# Protein levels in mouse tibialis anterior muscle at 3 and 5 days after inducible muscle-specific p300/CBP double knockout

p300 and CBP are closely related lysine acetyltransferases that act as transcriptional coactivators and also acetylate non-histone proteins. Adult mice carrying floxed Ep300 and Crebbp alleles and a tamoxifen-inducible Cre driven by the human skeletal actin promoter were given tamoxifen at 13–15 weeks of age to delete both genes in skeletal muscle fibres. Losing both enzymes severely impairs contraction and kills the mice within about a week. Tibialis anterior muscle from wild-type mice was compared with muscle taken 3 and 5 days after knockout.

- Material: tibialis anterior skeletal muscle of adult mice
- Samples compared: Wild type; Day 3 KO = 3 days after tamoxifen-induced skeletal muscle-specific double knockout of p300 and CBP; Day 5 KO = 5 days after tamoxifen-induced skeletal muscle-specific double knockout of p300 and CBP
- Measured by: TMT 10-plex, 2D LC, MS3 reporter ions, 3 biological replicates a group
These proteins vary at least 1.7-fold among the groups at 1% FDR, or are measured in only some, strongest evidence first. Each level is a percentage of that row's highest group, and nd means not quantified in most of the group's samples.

- Klhl31 [Q8BWA5]: Wild type = 100, Day 3 KO = 69, Day 5 KO = 36
- Abra [Q8BUZ1]: Wild type = 37, Day 3 KO = 69, Day 5 KO = 100
- C9 [P06683]: Wild type = 64, Day 3 KO = 100, Day 5 KO = 30
- Trim63 [Q38HM4]: Wild type = 36, Day 3 KO = 31, Day 5 KO = 100
- Scn4b [Q7M729]: Wild type = 100, Day 3 KO = 66, Day 5 KO = 35
- Txlnb [Q8VBT1]: Wild type = 100, Day 3 KO = 77, Day 5 KO = 42
- Nexn [Q7TPW1]: Wild type = 100, Day 3 KO = 50, Day 5 KO = 40
- Smtnl2 [Q8CI12]: Wild type = 100, Day 3 KO = 73, Day 5 KO = 44
- Gpcpd1 [Q8C0L9]: Wild type = 100, Day 3 KO = 74, Day 5 KO = 47
- Slc2a4 [P14142]: Wild type = 100, Day 3 KO = 84, Day 5 KO = 48
- Usp13 [Q5BKP2]: Wild type = 100, Day 3 KO = 94, Day 5 KO = 39
- Smtn [Q921U8]: Wild type = 100, Day 3 KO = 72, Day 5 KO = 49
- Kifbp [Q6ZPU9]: Wild type = 49, Day 3 KO = 82, Day 5 KO = 100
- Tbc1d1 [Q60949]: Wild type = 100, Day 3 KO = 62, Day 5 KO = 51
- Ybx3 [Q9JKB3]: Wild type = 100, Day 3 KO = 68, Day 5 KO = 48
- Fbxo40 [P62932]: Wild type = 100, Day 3 KO = 59, Day 5 KO = 43
- Gfpt1 [P47856]: Wild type = 40, Day 3 KO = 77, Day 5 KO = 100
- Lmod3 [E9QA62]: Wild type = 100, Day 3 KO = 59, Day 5 KO = 44
- Tacc2 [Q9JJG0]: Wild type = 100, Day 3 KO = 60, Day 5 KO = 49
- Mustn1 [Q99JI1]: Wild type = 100, Day 3 KO = 35, Day 5 KO = 92
- Myo18a [Q9JMH9]: Wild type = 100, Day 3 KO = 73, Day 5 KO = 54
- Tomm34 [Q9CYG7]: Wild type = 57, Day 3 KO = 71, Day 5 KO = 100
- Glul [P15105]: Wild type = 100, Day 3 KO = 60, Day 5 KO = 52
- Dnajb5 [O89114]: Wild type = 100, Day 3 KO = 72, Day 5 KO = 54
- Cirbp [P60824]: Wild type = 54, Day 3 KO = 64, Day 5 KO = 100
- Dbnl [Q62418]: Wild type = 52, Day 3 KO = 64, Day 5 KO = 100
- Rrm2b [Q6PEE3]: Wild type = 55, Day 3 KO = 75, Day 5 KO = 100
- Cyp51a1 [Q8K0C4]: Wild type = 47, Day 3 KO = 61, Day 5 KO = 100
- Bsdc1 [Q80Y55]: Wild type = 54, Day 3 KO = 73, Day 5 KO = 100
- Grcc10 [O35127]: Wild type = 57, Day 3 KO = 66, Day 5 KO = 100
- Retreg1 [Q8VE91]: Wild type = 100, Day 3 KO = 67, Day 5 KO = 56
- Nrap [Q80XB4]: Wild type = 100, Day 3 KO = 53, Day 5 KO = 59
- Pex5 [O09012]: Wild type = 57, Day 3 KO = 78, Day 5 KO = 100
- Mettl21c [Q8BLU2]: Wild type = 84, Day 3 KO = 100, Day 5 KO = 50
- Ppp1r12b [Q8BG95]: Wild type = 100, Day 3 KO = 75, Day 5 KO = 56

Several muscle-specific structural and regulatory proteins, including Klhl31, leiomodin-3, nexilin, beta-taxilin and smoothelin-like 2, decline progressively and are lowest at day 5. The atrophy-associated E3 ligase TRIM63 (MuRF1) and the actin-binding protein ABRA rise by day 5. The insulin-regulated glucose transporter GLUT4 (Slc2a4) and its trafficking regulator TBC1D1 are also lower in knockout muscle, most clearly at day 5.